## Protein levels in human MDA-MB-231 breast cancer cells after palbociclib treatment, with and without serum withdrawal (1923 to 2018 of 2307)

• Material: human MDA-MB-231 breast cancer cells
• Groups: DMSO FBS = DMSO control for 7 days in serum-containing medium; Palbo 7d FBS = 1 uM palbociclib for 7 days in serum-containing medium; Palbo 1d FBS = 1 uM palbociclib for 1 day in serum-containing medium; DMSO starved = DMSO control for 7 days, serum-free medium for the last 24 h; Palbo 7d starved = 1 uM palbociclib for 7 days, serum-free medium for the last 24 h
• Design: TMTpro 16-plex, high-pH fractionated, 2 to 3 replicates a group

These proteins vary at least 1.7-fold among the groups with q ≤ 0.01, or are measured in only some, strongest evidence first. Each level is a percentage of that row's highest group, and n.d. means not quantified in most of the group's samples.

{"Gene name": "HNRNPA2B1", "Description": "Heterogeneous nuclear ribonucleoproteins A2/B1", "DMSO FBS": 100, "Palbo 7d FBS": 55, "Palbo 1d FBS": 89, "DMSO starved": 98, "Palbo 7d starved": 59}
{"Gene name": "DMAC2L", "Description": "ATP synthase subunit s, mitochondrial", "DMSO FBS": 60, "Palbo 7d FBS": 91, "Palbo 1d FBS": 57, "DMSO starved": 63, "Palbo 7d starved": 100}
{"Gene name": "MAGED2", "Description": "Melanoma-associated antigen D2", "DMSO FBS": 57, "Palbo 7d FBS": 98, "Palbo 1d FBS": 75, "DMSO starved": 67, "Palbo 7d starved": 100}
{"Gene name": "ERLEC1", "Description": "Endoplasmic reticulum lectin 1", "DMSO FBS": 58, "Palbo 7d FBS": 100, "Palbo 1d FBS": 63, "DMSO starved": 64, "Palbo 7d starved": 96}
{"Gene name": "SLC9A7", "Description": "Sodium/hydrogen exchanger 7", "DMSO FBS": 54, "Palbo 7d FBS": 100, "Palbo 1d FBS": 56, "DMSO starved": 61, "Palbo 7d starved": 90}
{"Gene name": "KIF18A", "Description": "Kinesin-like protein KIF18A", "DMSO FBS": 100, "Palbo 7d FBS": 47, "Palbo 1d FBS": 49, "DMSO starved": 90, "Palbo 7d starved": 47}
{"Gene name": "VAMP3", "Description": "Vesicle-associated membrane protein 3", "DMSO FBS": 55, "Palbo 7d FBS": 100, "Palbo 1d FBS": 59, "DMSO starved": 61, "Palbo 7d starved": 93}
{"Gene name": "TTC12", "Description": "Tetratricopeptide repeat protein 12", "DMSO FBS": 91, "Palbo 7d FBS": 57, "Palbo 1d FBS": 100, "DMSO starved": 89, "Palbo 7d starved": 63}
{"Gene name": "TOPBP1", "Description": "DNA topoisomerase 2-binding protein 1", "DMSO FBS": 100, "Palbo 7d FBS": 59, "Palbo 1d FBS": 56, "DMSO starved": 92, "Palbo 7d starved": 57}
{"Gene name": "EVI2B", "Description": "Protein EVI2B", "DMSO FBS": 100, "Palbo 7d FBS": 56, "Palbo 1d FBS": 81, "DMSO starved": 99, "Palbo 7d starved": 58}
{"Gene name": "LARP4", "Description": "La-related protein 4", "DMSO FBS": 96, "Palbo 7d FBS": 58, "Palbo 1d FBS": 100, "DMSO starved": 71, "Palbo 7d starved": 53}
{"Gene name": "RBM14", "Description": "RNA-binding protein 14", "DMSO FBS": 100, "Palbo 7d FBS": 56, "Palbo 1d FBS": 86, "DMSO starved": 92, "Palbo 7d starved": 59}
{"Gene name": "COMT", "Description": "Catechol O-methyltransferase", "DMSO FBS": 58, "Palbo 7d FBS": 98, "Palbo 1d FBS": 65, "DMSO starved": 57, "Palbo 7d starved": 100}
{"Gene name": "CENPB", "Description": "Major centromere autoantigen B", "DMSO FBS": 100, "Palbo 7d FBS": 54, "Palbo 1d FBS": 82, "DMSO starved": 96, "Palbo 7d starved": 54}
{"Gene name": "ACTR5", "Description": "Actin-related protein 5", "DMSO FBS": 100, "Palbo 7d FBS": 57, "Palbo 1d FBS": 90, "DMSO starved": 98, "Palbo 7d starved": 58}
{"Gene name": "HSPB1", "Description": "Heat shock protein beta-1", "DMSO FBS": 58, "Palbo 7d FBS": 98, "Palbo 1d FBS": 63, "DMSO starved": 70, "Palbo 7d starved": 100}
{"Gene name": "TENM3", "Description": "Teneurin-3", "DMSO FBS": 56, "Palbo 7d FBS": 100, "Palbo 1d FBS": 54, "DMSO starved": 58, "Palbo 7d starved": 74}
{"Gene name": "FYN", "Description": "Tyrosine-protein kinase Fyn", "DMSO FBS": 55, "Palbo 7d FBS": 100, "Palbo 1d FBS": 57, "DMSO starved": 57, "Palbo 7d starved": 75}
{"Gene name": "HMBS", "Description": "Porphobilinogen deaminase", "DMSO FBS": 90, "Palbo 7d FBS": 56, "Palbo 1d FBS": 100, "DMSO starved": 90, "Palbo 7d starved": 61}
{"Gene name": "CSDE1", "Description": "Cold shock domain-containing protein E1", "DMSO FBS": 89, "Palbo 7d FBS": 56, "Palbo 1d FBS": 100, "DMSO starved": 81, "Palbo 7d starved": 56}
{"Gene name": "SF3B2", "Description": "Splicing factor 3B subunit 2", "DMSO FBS": 100, "Palbo 7d FBS": 53, "Palbo 1d FBS": 92, "DMSO starved": 94, "Palbo 7d starved": 56}
{"Gene name": "NNT", "Description": "NAD(P) transhydrogenase, mitochondrial", "DMSO FBS": 60, "Palbo 7d FBS": 94, "Palbo 1d FBS": 57, "DMSO starved": 65, "Palbo 7d starved": 100}
{"Gene name": "COLGALT2", "Description": "Procollagen galactosyltransferase 2", "DMSO FBS": 47, "Palbo 7d FBS": 100, "Palbo 1d FBS": 52, "DMSO starved": 61, "Palbo 7d starved": 96}
{"Gene name": "FAM210A", "Description": "Protein FAM210A", "DMSO FBS": 58, "Palbo 7d FBS": 100, "Palbo 1d FBS": 56, "DMSO starved": 65, "Palbo 7d starved": 90}
{"Gene name": "SAE1", "Description": "SUMO-activating enzyme subunit 1", "DMSO FBS": 100, "Palbo 7d FBS": 57, "Palbo 1d FBS": 77, "DMSO starved": 93, "Palbo 7d starved": 59}
{"Gene name": "CFAP97", "Description": "Cilia- and flagella-associated protein 97", "DMSO FBS": 86, "Palbo 7d FBS": 57, "Palbo 1d FBS": 100, "DMSO starved": 77, "Palbo 7d starved": 61}
{"Gene name": "SAMD9L", "Description": "Sterile alpha motif domain-containing protein 9-like", "DMSO FBS": 49, "Palbo 7d FBS": 87, "Palbo 1d FBS": 52, "DMSO starved": 59, "Palbo 7d starved": 100}
{"Gene name": "SAV1", "Description": "Protein salvador homolog 1", "DMSO FBS": 62, "Palbo 7d FBS": 100, "Palbo 1d FBS": 52, "DMSO starved": 67, "Palbo 7d starved": 94}
{"Gene name": "ERCC6L", "Description": "DNA excision repair protein ERCC-6-like", "DMSO FBS": 100, "Palbo 7d FBS": 55, "Palbo 1d FBS": 67, "DMSO starved": 87, "Palbo 7d starved": 53}
{"Gene name": "ZC3H15", "Description": "Zinc finger CCCH domain-containing protein 15", "DMSO FBS": 100, "Palbo 7d FBS": 58, "Palbo 1d FBS": 97, "DMSO starved": 79, "Palbo 7d starved": 57}
{"Gene name": "SH3PXD2B", "Description": "SH3 and PX domain-containing protein 2B", "DMSO FBS": 57, "Palbo 7d FBS": 100, "Palbo 1d FBS": 62, "DMSO starved": 66, "Palbo 7d starved": 100}
{"Gene name": "FBXO11", "Description": "F-box only protein 11", "DMSO FBS": 100, "Palbo 7d FBS": 54, "Palbo 1d FBS": 92, "DMSO starved": 96, "Palbo 7d starved": 59}
{"Gene name": "CFDP1", "Description": "Craniofacial development protein 1", "DMSO FBS": 100, "Palbo 7d FBS": 54, "Palbo 1d FBS": 90, "DMSO starved": 92, "Palbo 7d starved": 59}
{"Gene name": "ZRANB2", "Description": "Zinc finger Ran-binding domain-containing protein 2", "DMSO FBS": 95, "Palbo 7d FBS": 57, "Palbo 1d FBS": 100, "DMSO starved": 94, "Palbo 7d starved": 64}
{"Gene name": "LMBRD1", "Description": "Lysosomal cobalamin transport escort protein LMBD1", "DMSO FBS": 52, "Palbo 7d FBS": 100, "Palbo 1d FBS": 57, "DMSO starved": 60, "Palbo 7d starved": 88}
{"Gene name": "GGT1", "Description": "Glutathione hydrolase 1 proenzyme", "DMSO FBS": 48, "Palbo 7d FBS": 100, "Palbo 1d FBS": 50, "DMSO starved": 51, "Palbo 7d starved": 88}
{"Gene name": "NRF1", "Description": "Nuclear respiratory factor 1", "DMSO FBS": 99, "Palbo 7d FBS": 57, "Palbo 1d FBS": 80, "DMSO starved": 100, "Palbo 7d starved": 57}
{"Gene name": "LGALSL", "Description": "Galectin-related protein", "DMSO FBS": 56, "Palbo 7d FBS": 91, "Palbo 1d FBS": 57, "DMSO starved": 56, "Palbo 7d starved": 100}
{"Gene name": "POLR2M", "Description": "DNA-directed RNA polymerase II subunit GRINL1A", "DMSO FBS": 85, "Palbo 7d FBS": 54, "Palbo 1d FBS": 73, "DMSO starved": 100, "Palbo 7d starved": 60}
{"Gene name": "NAV3", "Description": "Neuron navigator 3", "DMSO FBS": 100, "Palbo 7d FBS": 67, "Palbo 1d FBS": 98, "DMSO starved": 81, "Palbo 7d starved": 58}
{"Gene name": "UACA", "Description": "Uveal autoantigen with coiled-coil domains and ankyrin repeats", "DMSO FBS": 57, "Palbo 7d FBS": 91, "Palbo 1d FBS": 71, "DMSO starved": 72, "Palbo 7d starved": 100}
{"Gene name": "PGLS", "Description": "6-phosphogluconolactonase", "DMSO FBS": 54, "Palbo 7d FBS": 85, "Palbo 1d FBS": 62, "DMSO starved": 58, "Palbo 7d starved": 100}
{"Gene name": "PACC1", "Description": "Proton-activated chloride channel", "DMSO FBS": 66, "Palbo 7d FBS": 100, "Palbo 1d FBS": 63, "DMSO starved": 54, "Palbo 7d starved": 89}
{"Gene name": "MFAP3", "Description": "Microfibril-associated glycoprotein 3", "DMSO FBS": 56, "Palbo 7d FBS": 100, "Palbo 1d FBS": 49, "DMSO starved": 54, "Palbo 7d starved": 65}
{"Gene name": "CDK11A", "Description": "Cyclin-dependent kinase 11A", "DMSO FBS": 93, "Palbo 7d FBS": 53, "Palbo 1d FBS": 100, "DMSO starved": 89, "Palbo 7d starved": 58}
{"Gene name": "AGPAT4", "Description": "1-acyl-sn-glycerol-3-phosphate acyltransferase delta", "DMSO FBS": 46, "Palbo 7d FBS": 100, "Palbo 1d FBS": 48, "DMSO starved": 54, "Palbo 7d starved": 86}
{"Gene name": "APOBEC3C", "Description": "DNA dC->dU-editing enzyme APOBEC-3C", "DMSO FBS": 57, "Palbo 7d FBS": 59, "Palbo 1d FBS": 65, "DMSO starved": 100, "Palbo 7d starved": 68}
{"Gene name": "SPATS2L", "Description": "SPATS2-like protein", "DMSO FBS": 98, "Palbo 7d FBS": 57, "Palbo 1d FBS": 100, "DMSO starved": 92, "Palbo 7d starved": 62}
{"Gene name": "TRAF1", "Description": "TNF receptor-associated factor 1", "DMSO FBS": 56, "Palbo 7d FBS": 100, "Palbo 1d FBS": 54, "DMSO starved": 62, "Palbo 7d starved": 89}
{"Gene name": "RPS28", "Description": "Small ribosomal subunit protein eS28", "DMSO FBS": 98, "Palbo 7d FBS": 56, "Palbo 1d FBS": 100, "DMSO starved": 83, "Palbo 7d starved": 63}
{"Gene name": "MYO1B", "Description": "Unconventional myosin-Ib", "DMSO FBS": 62, "Palbo 7d FBS": 100, "Palbo 1d FBS": 68, "DMSO starved": 54, "Palbo 7d starved": 87}
{"Gene name": "RALA", "Description": "Ras-related protein Ral-A", "DMSO FBS": 61, "Palbo 7d FBS": 100, "Palbo 1d FBS": 60, "DMSO starved": 55, "Palbo 7d starved": 88}
{"Gene name": "TFPI", "Description": "Tissue factor pathway inhibitor", "DMSO FBS": 47, "Palbo 7d FBS": 100, "Palbo 1d FBS": 47, "DMSO starved": 61, "Palbo 7d starved": 94}
{"Gene name": "TMT1B", "Description": "Thiol S-methyltransferase TMT1B", "DMSO FBS": 56, "Palbo 7d FBS": 100, "Palbo 1d FBS": 68, "DMSO starved": 72, "Palbo 7d starved": 98}
{"Gene name": "HMGN5", "Description": "High mobility group nucleosome-binding domain-containing protein 5", "DMSO FBS": 77, "Palbo 7d FBS": 55, "Palbo 1d FBS": 76, "DMSO starved": 100, "Palbo 7d starved": 65}
{"Gene name": "TSEN54", "Description": "tRNA-splicing endonuclease subunit Sen54", "DMSO FBS": 100, "Palbo 7d FBS": 56, "Palbo 1d FBS": 97, "DMSO starved": 97, "Palbo 7d starved": 64}
{"Gene name": "RPRD1A", "Description": "Regulation of nuclear pre-mRNA domain-containing protein 1A", "DMSO FBS": 99, "Palbo 7d FBS": 57, "Palbo 1d FBS": 100, "DMSO starved": 98, "Palbo 7d starved": 57}
{"Gene name": "SCD", "Description": "Stearoyl-CoA desaturase", "DMSO FBS": 40, "Palbo 7d FBS": 45, "Palbo 1d FBS": 50, "DMSO starved": 100, "Palbo 7d starved": 50}
{"Gene name": "HYPK", "Description": "Huntingtin-interacting protein K", "DMSO FBS": 96, "Palbo 7d FBS": 56, "Palbo 1d FBS": 100, "DMSO starved": 83, "Palbo 7d starved": 59}
{"Gene name": "SMARCD1", "Description": "SWI/SNF-related matrix-associated actin-dependent regulator of chromatin subfamily D member 1", "DMSO FBS": 97, "Palbo 7d FBS": 57, "Palbo 1d FBS": 88, "DMSO starved": 100, "Palbo 7d starved": 61}
{"Gene name": "SF3B5", "Description": "Splicing factor 3B subunit 5", "DMSO FBS": 100, "Palbo 7d FBS": 52, "Palbo 1d FBS": 98, "DMSO starved": 89, "Palbo 7d starved": 54}
{"Gene name": "MT-CO2", "Description": "Cytochrome c oxidase subunit 2", "DMSO FBS": 54, "Palbo 7d FBS": 94, "Palbo 1d FBS": 57, "DMSO starved": 55, "Palbo 7d starved": 100}
{"Gene name": "THYN1", "Description": "Thymocyte nuclear protein 1", "DMSO FBS": 95, "Palbo 7d FBS": 58, "Palbo 1d FBS": 100, "DMSO starved": 99, "Palbo 7d starved": 65}
{"Gene name": "ITGB1", "Description": "Integrin beta-1", "DMSO FBS": 56, "Palbo 7d FBS": 100, "Palbo 1d FBS": 51, "DMSO starved": 55, "Palbo 7d starved": 92}
{"Gene name": "RPS11", "Description": "Small ribosomal subunit protein uS17", "DMSO FBS": 94, "Palbo 7d FBS": 54, "Palbo 1d FBS": 100, "DMSO starved": 80, "Palbo 7d starved": 60}
{"Gene name": "HNRNPU", "Description": "Heterogeneous nuclear ribonucleoprotein U", "DMSO FBS": 100, "Palbo 7d FBS": 51, "Palbo 1d FBS": 91, "DMSO starved": 90, "Palbo 7d starved": 54}
{"Gene name": "TAF15", "Description": "TATA-binding protein-associated factor 2N", "DMSO FBS": 100, "Palbo 7d FBS": 55, "Palbo 1d FBS": 94, "DMSO starved": 96, "Palbo 7d starved": 64}
{"Gene name": "SCIN", "Description": "Scinderin", "DMSO FBS": 56, "Palbo 7d FBS": 63, "Palbo 1d FBS": 46, "DMSO starved": 68, "Palbo 7d starved": 100}
{"Gene name": "TBC1D8B", "Description": "TBC1 domain family member 8B", "DMSO FBS": 44, "Palbo 7d FBS": 96, "Palbo 1d FBS": 52, "DMSO starved": 58, "Palbo 7d starved": 100}
{"Gene name": "DVL1P1", "Description": "Putative segment polarity protein dishevelled homolog DVL1P1", "DMSO FBS": 54, "Palbo 7d FBS": 89, "Palbo 1d FBS": 66, "DMSO starved": 69, "Palbo 7d starved": 100}
{"Gene name": "ABCC1", "Description": "Multidrug resistance-associated protein 1", "DMSO FBS": 67, "Palbo 7d FBS": 100, "Palbo 1d FBS": 66, "DMSO starved": 57, "Palbo 7d starved": 82}
{"Gene name": "TBC1D17", "Description": "TBC1 domain family member 17", "DMSO FBS": 57, "Palbo 7d FBS": 92, "Palbo 1d FBS": 67, "DMSO starved": 73, "Palbo 7d starved": 100}
{"Gene name": "ZNF326", "Description": "DBIRD complex subunit ZNF326", "DMSO FBS": 100, "Palbo 7d FBS": 57, "Palbo 1d FBS": 87, "DMSO starved": 92, "Palbo 7d starved": 57}
{"Gene name": "ATL3", "Description": "Atlastin-3", "DMSO FBS": 57, "Palbo 7d FBS": 100, "Palbo 1d FBS": 55, "DMSO starved": 58, "Palbo 7d starved": 97}
{"Gene name": "TRMT13", "Description": "tRNA:m(4)X modification enzyme TRM13 homolog", "DMSO FBS": 100, "Palbo 7d FBS": 60, "Palbo 1d FBS": 98, "DMSO starved": 84, "Palbo 7d starved": 55}
{"Gene name": "CAV2", "Description": "Caveolin-2", "DMSO FBS": 55, "Palbo 7d FBS": 89, "Palbo 1d FBS": 57, "DMSO starved": 62, "Palbo 7d starved": 100}
{"Gene name": "ALDH3B1", "Description": "Aldehyde dehydrogenase family 3 member B1", "DMSO FBS": 51, "Palbo 7d FBS": 95, "Palbo 1d FBS": 63, "DMSO starved": 75, "Palbo 7d starved": 100}
{"Gene name": "SORBS1", "Description": "Sorbin and SH3 domain-containing protein 1", "DMSO FBS": 69, "Palbo 7d FBS": 51, "Palbo 1d FBS": 65, "DMSO starved": 100, "Palbo 7d starved": 64}
{"Gene name": "TCERG1", "Description": "Transcription elongation regulator 1", "DMSO FBS": 100, "Palbo 7d FBS": 54, "Palbo 1d FBS": 93, "DMSO starved": 93, "Palbo 7d starved": 58}
{"Gene name": "H2AX", "Description": "Histone H2AX", "DMSO FBS": 100, "Palbo 7d FBS": 41, "Palbo 1d FBS": 74, "DMSO starved": 98, "Palbo 7d starved": 45}
{"Gene name": "RLF", "Description": "Zinc finger protein Rlf", "DMSO FBS": 100, "Palbo 7d FBS": 63, "Palbo 1d FBS": 83, "DMSO starved": 94, "Palbo 7d starved": 54}
{"Gene name": "IFT27", "Description": "Intraflagellar transport protein 27 homolog", "DMSO FBS": 55, "Palbo 7d FBS": 87, "Palbo 1d FBS": 62, "DMSO starved": 66, "Palbo 7d starved": 100}
{"Gene name": "ARFRP1", "Description": "ADP-ribosylation factor-related protein 1", "DMSO FBS": 93, "Palbo 7d FBS": 62, "Palbo 1d FBS": 100, "DMSO starved": 87, "Palbo 7d starved": 57}
{"Gene name": "ITGB3", "Description": "Integrin beta-3", "DMSO FBS": 67, "Palbo 7d FBS": 93, "Palbo 1d FBS": 54, "DMSO starved": 74, "Palbo 7d starved": 100}
{"Gene name": "PEX2", "Description": "Peroxisome biogenesis factor 2", "DMSO FBS": 56, "Palbo 7d FBS": 100, "Palbo 1d FBS": 69, "DMSO starved": 67, "Palbo 7d starved": 90}
{"Gene name": "UBE2A", "Description": "Ubiquitin-conjugating enzyme E2 A", "DMSO FBS": 100, "Palbo 7d FBS": 56, "Palbo 1d FBS": 79, "DMSO starved": 95, "Palbo 7d starved": 59}
{"Gene name": "ESPL1", "Description": "Separin", "DMSO FBS": 100, "Palbo 7d FBS": 59, "Palbo 1d FBS": 65, "DMSO starved": 99, "Palbo 7d starved": 56}
{"Gene name": "SIAE", "Description": "Sialate O-acetylesterase", "DMSO FBS": 49, "Palbo 7d FBS": 78, "Palbo 1d FBS": 48, "DMSO starved": 55, "Palbo 7d starved": 100}
{"Gene name": "CYP2U1", "Description": "Cytochrome P450 2U1", "DMSO FBS": 57, "Palbo 7d FBS": 100, "Palbo 1d FBS": 59, "DMSO starved": 60, "Palbo 7d starved": 97}
{"Gene name": "S100A3", "Description": "Protein S100-A3", "DMSO FBS": 57, "Palbo 7d FBS": 94, "Palbo 1d FBS": 66, "DMSO starved": 93, "Palbo 7d starved": 100}
{"Gene name": "HNRNPA0", "Description": "Heterogeneous nuclear ribonucleoprotein A0", "DMSO FBS": 100, "Palbo 7d FBS": 54, "Palbo 1d FBS": 89, "DMSO starved": 97, "Palbo 7d starved": 59}
{"Gene name": "NHSL1", "Description": "NHS-like protein 1", "DMSO FBS": 87, "Palbo 7d FBS": 47, "Palbo 1d FBS": 77, "DMSO starved": 100, "Palbo 7d starved": 46}
{"Gene name": "REEP6", "Description": "Receptor expression-enhancing protein 6", "DMSO FBS": 67, "Palbo 7d FBS": 100, "Palbo 1d FBS": 68, "DMSO starved": 56, "Palbo 7d starved": 96}
{"Gene name": "PIK3R2", "Description": "Phosphatidylinositol 3-kinase regulatory subunit beta", "DMSO FBS": 55, "Palbo 7d FBS": 83, "Palbo 1d FBS": 68, "DMSO starved": 67, "Palbo 7d starved": 100}
{"Gene name": "BRD1", "Description": "Bromodomain-containing protein 1", "DMSO FBS": 100, "Palbo 7d FBS": 56, "Palbo 1d FBS": 76, "DMSO starved": 100, "Palbo 7d starved": 54}
{"Gene name": "TAF1B", "Description": "TATA box-binding protein-associated factor RNA polymerase I subunit B", "DMSO FBS": 100, "Palbo 7d FBS": 54, "Palbo 1d FBS": 85, "DMSO starved": 95, "Palbo 7d starved": 51}